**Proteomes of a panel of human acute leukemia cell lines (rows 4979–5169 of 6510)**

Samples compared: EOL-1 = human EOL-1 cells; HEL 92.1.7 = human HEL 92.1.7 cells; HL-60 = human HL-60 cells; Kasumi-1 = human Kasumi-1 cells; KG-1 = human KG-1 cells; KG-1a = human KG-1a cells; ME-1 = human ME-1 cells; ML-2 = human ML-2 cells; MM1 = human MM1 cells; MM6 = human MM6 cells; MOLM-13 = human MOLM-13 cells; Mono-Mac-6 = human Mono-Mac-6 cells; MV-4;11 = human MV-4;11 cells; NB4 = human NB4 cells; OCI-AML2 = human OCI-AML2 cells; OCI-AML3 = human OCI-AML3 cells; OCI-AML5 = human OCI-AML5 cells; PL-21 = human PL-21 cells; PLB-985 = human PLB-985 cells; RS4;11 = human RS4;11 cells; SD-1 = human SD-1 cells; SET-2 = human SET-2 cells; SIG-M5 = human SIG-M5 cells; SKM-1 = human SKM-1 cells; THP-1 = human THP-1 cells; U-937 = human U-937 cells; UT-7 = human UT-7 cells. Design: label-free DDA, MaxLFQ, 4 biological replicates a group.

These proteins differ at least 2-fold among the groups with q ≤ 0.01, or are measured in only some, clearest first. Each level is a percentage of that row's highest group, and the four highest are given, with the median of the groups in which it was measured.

* H/ACA ribonucleoprotein complex subunit 3 (NOP10) [Kasumi-1 (100), ME-1 (92), KG-1 (62), NB4 (58), median of 27 (47)]
* Polyadenylate-binding protein 2 (PABPN1/BCL2L2) [KG-1a (100), OCI-AML5 (99), PLB-985 (97), Mono-Mac-6 (95), median of 27 (80)]
* Ribosome quality control complex subunit NEMF (NEMF) [SET-2 (100), THP-1 (99), UT-7 (97), KG-1a (95), median of 27 (84)]
* Decreased expression in renal and prostate cancer protein (DERPC) [HEL 92.1.7 (100), Kasumi-1 (90), SKM-1 (82), THP-1 (73), median of 20 (52)]
* Protein N-terminal glutamine amidohydrolase (NTAQ1) [KG-1a (100), SKM-1 (98), HEL 92.1.7 (78), KG-1 (72), median of 13 (50)]
* Golgin subfamily A member 7 (GOLGA7) [HL-60 (100), KG-1a (86), KG-1 (84), SKM-1 (72), median of 27 (53)]
* Protein pelota homolog (PELO) [U-937 (100), PLB-985 (94), HL-60 (92), PL-21 (79), median of 27 (52)]
* Zinc finger protein 106 (ZNF106) [PL-21 (100), OCI-AML3 (85), PLB-985 (73), U-937 (71), median of 21 (45)]
* Fatty acyl-CoA reductase 2 (FAR2) [PLB-985 (100), NB4 (89), PL-21 (77), KG-1a (61), median of 16 (39)]
* Dynactin subunit 4 (DCTN4) [Mono-Mac-6 (100), SET-2 (91), ML-2 (88), SIG-M5 (87), median of 27 (74)]
* Dystroglycan 1 (DAG1) [U-937 (100), HEL 92.1.7 (90), SET-2 (86), Kasumi-1 (80), median of 27 (54)]
* E3 ubiquitin-protein ligase ARIH2 (ARIH2) [SET-2 (100), HEL 92.1.7 (97), ML-2 (79), EOL-1 (78), median of 27 (53)]
* Mitochondrial coenzyme A diphosphatase NUDT8 (NUDT8) [ME-1 (100), Kasumi-1 (97), HL-60 (81), KG-1 (73), median of 17 (49)]
* Retinitis pigmentosa 9 protein (RP9) [U-937 (100), NB4 (91), UT-7 (68), KG-1a (67), median of 26 (43)]
* Coiled-coil domain-containing protein 117 (CCDC117) [RS4;11 (100), EOL-1 (55), PL-21 (53), MM1 (51), median of 27 (42)]
* Nucleoside diphosphate kinase 6 (NME6) [KG-1 (100), THP-1 (98), Kasumi-1 (84), OCI-AML2 (70), median of 21 (47)]
* Forkhead box protein K1 (FOXK1) [THP-1 (100), NB4 (99), OCI-AML2 (84), OCI-AML3 (84), median of 27 (66)]
* Diphthine--ammonia ligase (DPH6) [SKM-1 (100), ME-1 (65), KG-1 (55), OCI-AML3 (55), median of 26 (42)]
* Small acidic protein (SMAP) [OCI-AML2 (100), OCI-AML5 (87), Mono-Mac-6 (86), KG-1a (79), median of 27 (61)]
* Uridine-cytidine kinase-like 1 (UCKL1) [UT-7 (100), SD-1 (92), RS4;11 (89), MM6 (84), median of 27 (55)]
* Bromodomain-containing protein 8 (BRD8) [THP-1 (100), ME-1 (93), HEL 92.1.7 (93), RS4;11 (92), median of 27 (73)]
* Cyclin-H (CCNH) [UT-7 (100), MM6 (78), SIG-M5 (74), MOLM-13 (66), median of 27 (57)]
* Epimerase family protein SDR39U1 (SDR39U1) [KG-1a (100), ME-1 (83), OCI-AML2 (80), MM1 (72), median of 26 (46)]
* E3 SUMO-protein ligase NSE2 (NSMCE2) [RS4;11 (100), KG-1a (99), KG-1 (92), U-937 (90), median of 27 (57)]
* 1-acyl-sn-glycerol-3-phosphate acyltransferase beta (AGPAT2) [MM6 (100), SKM-1 (90), ML-2 (77), HL-60 (76), median of 18 (48)]
* MIT domain-containing protein 1 (MITD1) [NB4 (100), MM1 (96), U-937 (95), PLB-985 (94), median of 27 (47)]
* Large ribosomal subunit protein bL35m (MRPL35) [HL-60 (100), NB4 (57), PLB-985 (52), OCI-AML3 (49), median of 27 (40)]
* Torsin-2A (TOR2A) [MM1 (100), ML-2 (87), SKM-1 (76), OCI-AML2 (71), median of 18 (50)]
* PAN2-PAN3 deadenylation complex catalytic subunit PAN2 (PAN2) [ML-2 (100), MOLM-13 (52), THP-1 (47), SIG-M5 (45), median of 21 (37)]
* Exosome complex component CSL4 (EXOSC1) [Kasumi-1 (100), KG-1 (89), OCI-AML2 (84), OCI-AML5 (84), median of 27 (66)]
* (3R)-3-hydroxyacyl-CoA dehydrogenase (HSD17B8) [EOL-1 (100), MV-4;11 (94), OCI-AML3 (91), ME-1 (80), median of 17 (61)]
* Transcription factor E2F4 (E2F4) [SD-1 (100), SIG-M5 (99), PLB-985 (91), ML-2 (89), median of 26 (68)]
* Small ribosomal subunit protein eS27 (RPS27) [SKM-1 (100), HEL 92.1.7 (94), SD-1 (92), MM6 (88), median of 27 (78)]
* Serine/threonine-protein kinase TAO1 (TAOK1) [THP-1 (100), OCI-AML3 (63), SET-2 (62), NB4 (55), median of 26 (45)]
* Cadherin-13 (CDH13) [THP-1 (100), U-937 (78), SIG-M5 (77), Mono-Mac-6 (72), median of 18 (39)]
* RB1-inducible coiled-coil protein 1 (RB1CC1) [KG-1 (100), SD-1 (75), HL-60 (63), MOLM-13 (63), median of 27 (47)]
* Protein spinster homolog 1 (SPNS1) [HL-60 (100), UT-7 (81), SET-2 (77), U-937 (72), median of 27 (53)]
* Ras and Rab interactor 3 (RIN3) [KG-1 (100), OCI-AML5 (69), OCI-AML2 (66), HL-60 (61), median of 16 (36)]
* Pumilio homolog 2 (PUM2) [ML-2 (100), NB4 (87), MM6 (85), RS4;11 (85), median of 27 (67)]
* Dehydrogenase/reductase SDR family member 1 (DHRS1) [HL-60 (100), MM1 (84), ME-1 (83), Kasumi-1 (82), median of 17 (49)]
* CCR4-NOT transcription complex subunit 2 (CNOT2) [HEL 92.1.7 (100), SET-2 (93), ML-2 (92), RS4;11 (90), median of 27 (77)]
* ABI gene family member 3 (ABI3) [SD-1 (100), SKM-1 (55), KG-1 (51), KG-1a (50), median of 8 (31)]
* BRCA1-A complex subunit RAP80 (UIMC1) [PLB-985 (100), RS4;11 (95), SIG-M5 (86), MM1 (75), median of 26 (59)]
* Serine/threonine-protein kinase Nek6 (NEK6) [KG-1 (100), KG-1a (90), THP-1 (87), U-937 (83), median of 20 (58)]
* Phospholipid phosphatase-related protein type 3 (PLPPR3) [SIG-M5 (100), OCI-AML3 (99), PLB-985 (68), Kasumi-1 (51), median of 15 (41)]
* General transcription factor IIH subunit 3 (GTF2H3) [HL-60 (100), SIG-M5 (82), UT-7 (74), NB4 (70), median of 27 (51)]
* Protein ITPRID2 (ITPRID2) [KG-1a (100), SET-2 (82), RS4;11 (74), NB4 (71), median of 21 (53)]
* C-C chemokine receptor type 2 (CCR2) [ML-2 (100), OCI-AML2 (59), OCI-AML3 (39), THP-1 (38), median of 8 (34)]
* Kunitz-type protease inhibitor 2 (SPINT2) [UT-7 (100), HEL 92.1.7 (73), KG-1a (66), SET-2 (47), median of 8 (31)]
* GDP-fucose protein O-fucosyltransferase 2 (POFUT2) [SET-2 (100), UT-7 (73), HL-60 (63), KG-1a (43), median of 20 (29)]
* Ataxin-3 (ATXN3) [MV-4;11 (100), OCI-AML3 (95), Kasumi-1 (91), RS4;11 (88), median of 27 (64)]
* Androgen-induced gene 1 protein (AIG1) [THP-1 (100), KG-1a (27), HEL 92.1.7 (24), KG-1 (21), median of 8 (20)]
* Methenyltetrahydrofolate synthase domain-containing protein (MTHFSD) [MM1 (100), MV-4;11 (82), KG-1a (77), NB4 (73), median of 23 (58)]
* Exocyst complex component 8 (EXOC8) [Kasumi-1 (100), UT-7 (99), ME-1 (98), MV-4;11 (95), median of 27 (83)]
* PIH1 domain-containing protein 1 (PIH1D1) [SET-2 (100), HEL 92.1.7 (99), UT-7 (95), OCI-AML5 (94), median of 27 (77)]
* Ribosomal protein L37a (RPL37A) [Kasumi-1 (100), OCI-AML2 (98), KG-1 (94), U-937 (93), median of 27 (65)]
* RNA-binding protein 4B (RBM4B) [KG-1a (100), Kasumi-1 (68), RS4;11 (56), MV-4;11 (55), median of 19 (45)]
* Nuclear speckle splicing regulatory protein 1 (NSRP1) [SIG-M5 (100), RS4;11 (96), U-937 (84), NB4 (81), median of 27 (61)]
* Charged multivesicular body protein 4b (CHMP4B) [PL-21 (100), MM1 (86), NB4 (86), HEL 92.1.7 (79), median of 27 (71)]
* Serine/threonine-protein phosphatase 6 catalytic subunit (PPP6C) [MV-4;11 (100), KG-1a (96), HL-60 (92), SD-1 (89), median of 27 (76)]
* Malonyl-CoA decarboxylase, mitochondrial (MLYCD) [MV-4;11 (100), ML-2 (97), MOLM-13 (96), OCI-AML3 (89), median of 22 (64)]
* Protein ARK2N (ARK2N) [MM6 (100), SKM-1 (82), U-937 (65), ME-1 (57), median of 26 (40)]
* Ribonuclease P protein subunit p20 (POP7) [U-937 (100), PL-21 (91), MV-4;11 (90), OCI-AML5 (84), median of 22 (54)]
* DDB1- and CUL4-associated factor 11 (DCAF11) [Mono-Mac-6 (100), SET-2 (94), MM6 (94), MM1 (77), median of 25 (53)]
* Vacuolar fusion protein CCZ1 homolog (CCZ1/CCZ1B) [HL-60 (100), PL-21 (96), NB4 (92), SKM-1 (85), median of 27 (75)]
* Gamma-crystallin D (CRYGD) [HEL 92.1.7 (100), KG-1 (16)]
* Dynein light chain roadblock-type 1 (DYNLRB1) [EOL-1 (100), RS4;11 (96), MM6 (95), OCI-AML3 (95), median of 27 (75)]
* Probable proline--tRNA ligase, mitochondrial (PARS2) [HL-60 (100), HEL 92.1.7 (68), Kasumi-1 (55), OCI-AML3 (51), median of 24 (44)]
* Protein ecdysoneless homolog (ECD) [SD-1 (100), U-937 (88), THP-1 (82), SET-2 (81), median of 27 (60)]
* Transcription factor COE3 (EBF3) [NB4 (100), ML-2 (11), THP-1 (9)]
* Disintegrin and metalloproteinase domain-containing protein 17 (ADAM17) [U-937 (100), PL-21 (97), THP-1 (76), ME-1 (76), median of 26 (55)]
* Nonsense-mediated mRNA decay factor SMG8 (SMG8) [Mono-Mac-6 (100), UT-7 (82), MM6 (81), ML-2 (79), median of 27 (61)]
* U4/U6.U5 small nuclear ribonucleoprotein 27 kDa protein (SNRNP27) [MM1 (100), NB4 (75), SIG-M5 (75), ML-2 (74), median of 27 (58)]
* EGF domain-specific O-linked N-acetylglucosamine transferase (EOGT) [SKM-1 (100), U-937 (93), ME-1 (91), Kasumi-1 (79), median of 19 (58)]
* Myotubularin-related protein 5 (SBF1) [HL-60 (100), SD-1 (69), NB4 (67), RS4;11 (65), median of 24 (43)]
* Ubiquitin-conjugating enzyme E2 B (UBE2B) [OCI-AML2 (100), SKM-1 (94), RS4;11 (94), U-937 (89), median of 23 (64)]
* WD repeat-containing protein 5 (WDR5) [UT-7 (100), HL-60 (93), EOL-1 (89), KG-1a (85), median of 27 (72)]
* Alpha-N-acetylglucosaminidase (NAGLU) [ML-2 (100), MM1 (66), OCI-AML5 (52), MOLM-13 (43), median of 20 (37)]
* BCL11 transcription factor A (BCL11A) [RS4;11 (100), OCI-AML2 (67), Kasumi-1 (57), KG-1a (53), median of 17 (32)]
* Dual specificity protein kinase CLK3 (CLK3) [U-937 (100), HEL 92.1.7 (92), NB4 (80), MOLM-13 (68), median of 27 (51)]
* Mothers against decapentaplegic homolog 5 (SMAD5) [UT-7 (100), OCI-AML3 (94), HEL 92.1.7 (79), Kasumi-1 (72), median of 21 (50)]
* High mobility group protein HMG-I/HMG-Y (HMGA1) [ME-1 (100), KG-1 (91), THP-1 (88), NB4 (80), median of 27 (63)]
* Probable E3 ubiquitin-protein ligase IRF2BPL (IRF2BPL) [KG-1a (100), SD-1 (79), KG-1 (58), NB4 (50), median of 18 (36)]
* EMILIN-1 (EMILIN1) [OCI-AML2 (100), ME-1 (87), SD-1 (81), KG-1a (70), median of 11 (52)]
* Major prion protein (PRNP) [ME-1 (100), U-937 (90), MM6 (74), MM1 (55), median of 15 (38)]
* Caspase activity and apoptosis inhibitor 1 (CAAP1) [HEL 92.1.7 (100), OCI-AML2 (85), KG-1a (81), SD-1 (68), median of 25 (53)]
* Large ribosomal subunit protein uL16m (MRPL16) [SD-1 (100), HL-60 (94), KG-1a (83), ML-2 (68), median of 27 (55)]
* Nonsense-mediated mRNA decay factor SMG9 (SMG9) [Mono-Mac-6 (100), PL-21 (91), ML-2 (90), UT-7 (88), median of 27 (70)]
* UPF0688 protein C1orf174 (C1orf174) [KG-1a (100), SD-1 (91), PLB-985 (90), PL-21 (84), median of 23 (60)]
* Enhancer of rudimentary homolog (ERH) [Kasumi-1 (100), Mono-Mac-6 (90), THP-1 (87), KG-1 (86), median of 27 (79)]
* Merlin (NF2) [SET-2 (100), SKM-1 (91), SD-1 (87), UT-7 (82), median of 25 (58)]
* Kidney mitochondrial carrier protein 1 (SLC25A30) [ME-1 (100), ML-2 (62), PL-21 (56), U-937 (53), median of 17 (34)]
* Maestro heat-like repeat-containing protein family member 1 (MROH1) [MOLM-13 (100), MM1 (82), Kasumi-1 (81), Mono-Mac-6 (77), median of 22 (50)]
* Synaptic vesicle glycoprotein 2A (SV2A) [HEL 92.1.7 (100), Kasumi-1 (22), ME-1 (20), SKM-1 (16), median of 12 (11)]
* Large ribosomal subunit protein eL34 (RPL34) [SIG-M5 (100), OCI-AML2 (83), MV-4;11 (77), HEL 92.1.7 (77), median of 27 (64)]
* DnaJ homolog subfamily C member 17 (DNAJC17) [KG-1a (100), U-937 (100), PL-21 (99), MM6 (88), median of 27 (73)]
* Complex I intermediate-associated protein 30, mitochondrial (NDUFAF1) [HEL 92.1.7 (100), MOLM-13 (99), PL-21 (98), OCI-AML3 (88), median of 27 (74)]
* Zinc finger protein ZFPM1 (ZFPM1) [HEL 92.1.7 (100), SET-2 (67), UT-7 (36), KG-1 (29), median of 5 (36)]
* Guanine nucleotide exchange factor VAV2 (VAV2) [SD-1 (100), MV-4;11 (98), EOL-1 (70), MOLM-13 (64), median of 19 (54)]
* Mediator of RNA polymerase II transcription subunit 28 (MED28) [NB4 (100), HL-60 (92), Kasumi-1 (86), ML-2 (81), median of 27 (56)]
* Small ribosomal subunit protein bS21m (MRPS21) [HL-60 (100), SD-1 (46), ME-1 (44), PLB-985 (44), median of 16 (33)]
* Nuclear factor 1 C-type (NFIC) [ML-2 (100), U-937 (92), ME-1 (89), OCI-AML3 (81), median of 26 (55)]
* Cytoplasmic tRNA 2-thiolation protein 2 (CTU2) [PL-21 (100), KG-1 (91), MV-4;11 (73), UT-7 (70), median of 26 (53)]
* Presenilin-associated rhomboid-like protein, mitochondrial (PARL) [MM1 (100), OCI-AML2 (72), SIG-M5 (68), SKM-1 (68), median of 18 (47)]
* Dol-P-Man:Man(7)GlcNAc(2)-PP-Dol alpha-1,6-mannosyltransferase (ALG12) [HL-60 (100), PLB-985 (65), ME-1 (62), SKM-1 (42), median of 15 (30)]
* Transmembrane protein 230 (TMEM230) [ME-1 (100), PL-21 (56), RS4;11 (51), U-937 (35), median of 16 (24)]
* Prominin-1 (PROM1) [RS4;11 (100), ME-1 (11)]
* Rho GTPase-activating protein 27 (ARHGAP27) [OCI-AML3 (100), SKM-1 (94), THP-1 (73), PLB-985 (67), median of 25 (56)]
* Desmocollin-2 (DSC2) [PL-21 (100), MV-4;11 (84), RS4;11 (82), OCI-AML2 (72), median of 20 (48)]
* Centromere protein H (CENPH) [ML-2 (100), RS4;11 (72), OCI-AML3 (72), KG-1 (54), median of 27 (39)]
* Protein FAM76B (FAM76B) [KG-1a (100), NB4 (80), ME-1 (67), ML-2 (63), median of 26 (41)]
* N-acetyllactosaminide beta-1,3-N-acetylglucosaminyltransferase 2 (B3GNT2) [OCI-AML3 (100), HL-60 (98), ME-1 (69), SD-1 (69), median of 21 (53)]
* Calcium/calmodulin-dependent protein kinase kinase 2 (CAMKK2) [Kasumi-1 (100), MOLM-13 (96), HL-60 (82), OCI-AML2 (81), median of 24 (47)]
* Ubiquitin-related modifier 1 (URM1) [PLB-985 (100), UT-7 (99), ML-2 (92), RS4;11 (92), median of 25 (66)]
* DNA-directed RNA polymerase II subunit GRINL1A, isoforms 4/5 (POLR2M) [U-937 (100), Mono-Mac-6 (100), ML-2 (100), Kasumi-1 (88), median of 27 (66)]
* Terminal uridylyltransferase 7 (TUT7) [MOLM-13 (100), ML-2 (86), HL-60 (85), OCI-AML3 (84), median of 27 (59)]
* Protein MIS12 homolog (MIS12) [RS4;11 (100), OCI-AML3 (92), ML-2 (87), HEL 92.1.7 (85), median of 27 (64)]
* Nocturnin (NOCT) [PL-21 (100), ML-2 (81), MM6 (69), Mono-Mac-6 (68), median of 22 (46)]
* Spliceosome-associated protein CWC15 homolog (CWC15) [KG-1a (100), NB4 (87), SD-1 (87), HEL 92.1.7 (87), median of 27 (63)]
* N-alpha-acetyltransferase 20 (NAA20) [ME-1 (100), MM6 (90), UT-7 (86), RS4;11 (83), median of 27 (61)]
* Elongin-B (ELOB) [SIG-M5 (100), PL-21 (92), Mono-Mac-6 (89), MM1 (84), median of 27 (71)]
* Cyclic AMP-responsive element-binding protein 1 (CREB1/CREM) [OCI-AML2 (100), RS4;11 (95), KG-1a (93), NB4 (93), median of 24 (65)]
* Copine-7 (CPNE7) [Kasumi-1 (100), SKM-1 (37), SIG-M5 (37), OCI-AML5 (18), median of 5 (37)]
* Poliovirus receptor (PVR) [U-937 (100), HL-60 (88), MV-4;11 (69), KG-1a (59), median of 14 (42)]
* Septin-5 (SEPTIN5) [SKM-1 (100), THP-1 (76), OCI-AML2 (75), OCI-AML3 (68), median of 9 (67)]
* Phenylalanine--tRNA ligase, mitochondrial (FARS2) [ME-1 (100), HL-60 (96), SD-1 (79), UT-7 (76), median of 27 (48)]
* Rho GTPase-activating protein 5 (ARHGAP5) [KG-1a (100), EOL-1 (49), SD-1 (30), RS4;11 (28), median of 6 (28)]
* tRNA (cytidine(32)/guanosine(34)-2'-O)-methyltransferase (FTSJ1) [EOL-1 (100), U-937 (98), OCI-AML5 (96), MOLM-13 (85), median of 27 (64)]
* DNA-directed RNA polymerase III subunit RPC3 (POLR3C) [PLB-985 (100), UT-7 (99), HL-60 (98), THP-1 (89), median of 27 (63)]
* Mothers against decapentaplegic homolog 1 (SMAD1) [RS4;11 (100), ME-1 (68), Kasumi-1 (57), SKM-1 (51), median of 19 (28)]
* Tubulin-specific chaperone C (TBCC) [EOL-1 (100), MOLM-13 (89), MM6 (83), U-937 (82), median of 27 (50)]
* A6NP81 [U-937 (100), MM6 (99), OCI-AML2 (78), MOLM-13 (77), median of 16 (63)]
* Adenylyltransferase and sulfurtransferase MOCS3 (MOCS3) [NB4 (100), PL-21 (100), OCI-AML5 (80), SKM-1 (77), median of 24 (68)]
* Pyrin (MEFV) [OCI-AML3 (100), OCI-AML2 (63), THP-1 (25), Mono-Mac-6 (21), median of 8 (20)]
* Endonuclease/exonuclease/phosphatase family domain-containing protein 1 (EEPD1) [PL-21 (100), HEL 92.1.7 (66), U-937 (52), OCI-AML3 (42), median of 17 (35)]
* Biogenesis of lysosome-related organelles complex 1 subunit 4 (BLOC1S4) [MOLM-13 (100), ME-1 (95), EOL-1 (87), MM1 (84), median of 25 (56)]
* FK506-binding protein-like (FKBPL) [RS4;11 (100), MM6 (93), SD-1 (66), U-937 (66), median of 22 (53)]
* Nucleolar protein 8 (NOL8) [PLB-985 (100), SD-1 (92), UT-7 (88), RS4;11 (87), median of 27 (76)]
* SAGA-associated factor 29 (SGF29) [SKM-1 (100), MM1 (90), NB4 (81), Mono-Mac-6 (77), median of 27 (61)]
* Kinase D-interacting substrate of 220 kDa (KIDINS220) [OCI-AML5 (100), HEL 92.1.7 (92), SKM-1 (67), SIG-M5 (63), median of 20 (39)]
* Glutathione-specific gamma-glutamylcyclotransferase 2 (CHAC2) [HEL 92.1.7 (100), SKM-1 (94), KG-1a (86), U-937 (86), median of 26 (58)]
* Galectin-3-binding protein (LGALS3BP) [RS4;11 (100), THP-1 (26), EOL-1 (19), MM1 (16), median of 6 (16)]
* BRISC and BRCA1-A complex member 1 (BABAM1) [OCI-AML5 (100), Mono-Mac-6 (95), U-937 (94), SIG-M5 (90), median of 27 (74)]
* Ubiquitin domain-containing protein UBFD1 (UBFD1) [SET-2 (100), SD-1 (79), ME-1 (73), UT-7 (73), median of 27 (49)]
* Pterin-4-alpha-carbinolamine dehydratase 2 (PCBD2) [THP-1 (100), ME-1 (95), Kasumi-1 (89), RS4;11 (83), median of 25 (54)]
* TRAF-interacting protein with FHA domain-containing protein B (TIFAB) [MV-4;11 (100), MM1 (97), EOL-1 (61), OCI-AML2 (54), median of 6 (54)]
* DNA dC->dU-editing enzyme APOBEC-3F (APOBEC3F) [SD-1 (100), RS4;11 (58), HEL 92.1.7 (44), KG-1a (41), median of 6 (41)]
* Serine/arginine-rich splicing factor 3 (SRSF3) [HEL 92.1.7 (100), MOLM-13 (83), SET-2 (79), OCI-AML2 (75), median of 27 (64)]
* UAP56-interacting factor (FYTTD1) [HEL 92.1.7 (100), PL-21 (96), UT-7 (73), SD-1 (68), median of 25 (37)]
* Coiled-coil domain-containing protein 137 (CCDC137) [SIG-M5 (100), SKM-1 (96), SD-1 (95), PLB-985 (85), median of 27 (64)]
* Cancer/testis antigen family 45 member A10 (CT45A10) [OCI-AML2 (100), MOLM-13 (44), SD-1 (19)]
* EKC/KEOPS complex subunit GON7 (GON7) [U-937 (100), Mono-Mac-6 (92), SIG-M5 (86), MM6 (86), median of 26 (60)]
* tRNA endonuclease ANKZF1 (ANKZF1) [SD-1 (100), HEL 92.1.7 (99), KG-1 (99), RS4;11 (98), median of 22 (70)]
* Autophagy-related protein 16-1 (ATG16L1) [MM6 (100), THP-1 (91), UT-7 (78), SET-2 (75), median of 24 (54)]
* Splicing regulatory glutamine/lysine-rich protein 1 (SREK1) [HEL 92.1.7 (100), MV-4;11 (91), THP-1 (89), EOL-1 (85), median of 27 (70)]
* Ferroptosis suppressor protein 1 (AIFM2) [SKM-1 (100), SD-1 (71), MM1 (57), THP-1 (45), median of 10 (27)]
* Mitochondrial fission regulator 1-like (MTFR1L) [HEL 92.1.7 (100), SKM-1 (90), HL-60 (88), PLB-985 (85), median of 25 (54)]
* Syntaxin-binding protein 1 (STXBP1) [U-937 (100), SET-2 (63), HEL 92.1.7 (57), RS4;11 (57), median of 9 (29)]
* Ras association domain-containing protein 4 (RASSF4) [SKM-1 (100), OCI-AML5 (50), OCI-AML2 (49), OCI-AML3 (43), median of 12 (38)]
* Cytochrome c oxidase assembly protein COX11, mitochondrial (COX11) [PLB-985 (100), Kasumi-1 (97), Mono-Mac-6 (87), PL-21 (85), median of 10 (77)]
* Carbonic anhydrase 13 (CA13) [HEL 92.1.7 (100), SET-2 (24), UT-7 (22), OCI-AML3 (19), median of 7 (19)]
* Nuclear cap-binding protein subunit 2 (NCBP2) [MV-4;11 (100), Mono-Mac-6 (100), MM6 (98), HEL 92.1.7 (97), median of 27 (82)]
* Fibronectin type-III domain-containing protein 3A (FNDC3A) [THP-1 (100), PL-21 (88), MOLM-13 (83), HEL 92.1.7 (81), median of 26 (61)]
* WD repeat-containing protein 48 (WDR48) [NB4 (100), SET-2 (96), HEL 92.1.7 (89), THP-1 (83), median of 27 (59)]
* Sphingosine-1-phosphate lyase 1 (SGPL1) [HL-60 (100), SIG-M5 (91), SD-1 (86), MV-4;11 (83), median of 23 (50)]
* Probable ATP-dependent RNA helicase DHX35 (DHX35) [THP-1 (100), PL-21 (69), HL-60 (66), KG-1a (62), median of 25 (47)]
* Nuclear envelope integral membrane protein 1 (NEMP1) [HL-60 (100), SET-2 (51), ML-2 (46), UT-7 (42), median of 23 (35)]
* Neuronal-specific septin-3 (SEPTIN3) [U-937 (100), SKM-1 (71), HEL 92.1.7 (41), MM1 (39), median of 10 (35)]
* Ligand-dependent nuclear receptor-interacting factor 1 (LRIF1) [MV-4;11 (100), SET-2 (100), U-937 (98), THP-1 (95), median of 26 (68)]
* Sodium/potassium-transporting ATPase subunit beta-1 (ATP1B1) [KG-1a (100), UT-7 (91), SD-1 (71), SET-2 (67), median of 13 (50)]
* Small ribosomal subunit protein eS25 (RPS25) [SD-1 (100), HEL 92.1.7 (83), UT-7 (73), OCI-AML2 (71), median of 27 (61)]
* Protein UXT (UXT) [UT-7 (100), KG-1a (83), PLB-985 (72), HL-60 (71), median of 27 (55)]
* General transcription factor IIE subunit 1 (GTF2E1) [SET-2 (100), SIG-M5 (82), HEL 92.1.7 (76), U-937 (68), median of 27 (56)]
* Exostosin-like 2 (EXTL2) [HL-60 (100), MM6 (79), UT-7 (77), PL-21 (68), median of 13 (41)]
* Glutathione S-transferase C-terminal domain-containing protein (GSTCD) [HL-60 (100), SKM-1 (86), PL-21 (84), Mono-Mac-6 (82), median of 23 (58)]
* Zinc finger protein 644 (ZNF644) [THP-1 (100), RS4;11 (78), ML-2 (71), Kasumi-1 (65), median of 25 (42)]
* NEDD4-binding protein 1 (N4BP1) [KG-1a (100), SET-2 (70), SKM-1 (67), MM1 (66), median of 26 (42)]
* Non-histone chromosomal protein HMG-17 (HMGN2) [PL-21 (100), OCI-AML3 (61), EOL-1 (49), U-937 (45), median of 27 (19)]
* Ras-related protein Rab-7L1 (RAB29) [OCI-AML2 (100), OCI-AML5 (92), SD-1 (72), SKM-1 (64), median of 12 (45)]
* U6 snRNA-associated Sm-like protein LSm7 (LSM7) [Kasumi-1 (100), KG-1a (89), NB4 (88), Mono-Mac-6 (86), median of 26 (69)]
* 5-phosphohydroxy-L-lysine phospho-lyase (PHYKPL) [KG-1a (100), MM1 (26), KG-1 (19), OCI-AML5 (12)]
* Testis-expressed protein 30 (TEX30) [KG-1 (100), KG-1a (99), MM6 (84), NB4 (84), median of 26 (40)]
* BLOC-1-related complex subunit 7 (BORCS7) [PL-21 (100), MOLM-13 (89), SIG-M5 (88), MM1 (77), median of 24 (59)]
* Iron-sulfur cluster co-chaperone protein HscB (HSCB) [MV-4;11 (100), ME-1 (87), HL-60 (84), SD-1 (83), median of 24 (58)]
* MICOS complex subunit MIC26 (APOO) [HL-60 (100), NB4 (76), ML-2 (70), U-937 (69), median of 24 (48)]
* B-cell lymphoma/leukemia 10 (BCL10) [SD-1 (100), ML-2 (79), SKM-1 (64), KG-1a (64), median of 25 (49)]
* Centrosome-associated protein CEP250 (CEP250) [UT-7 (100), MM6 (79), OCI-AML3 (74), MV-4;11 (66), median of 25 (48)]
* F-box/SPRY domain-containing protein 1 (FBXO45) [HL-60 (100), OCI-AML2 (83), HEL 92.1.7 (70), ME-1 (64), median of 22 (50)]
* G2 and S phase-expressed protein 1 (GTSE1) [SET-2 (100), RS4;11 (88), OCI-AML3 (80), SD-1 (76), median of 22 (49)]
* Rho-related GTP-binding protein RhoF (RHOF) [KG-1 (100), UT-7 (88), SKM-1 (81), ME-1 (75), median of 24 (48)]
* E3 ubiquitin-protein ligase RNF220 (RNF220) [RS4;11 (100), UT-7 (77), KG-1a (77), SET-2 (69), median of 21 (58)]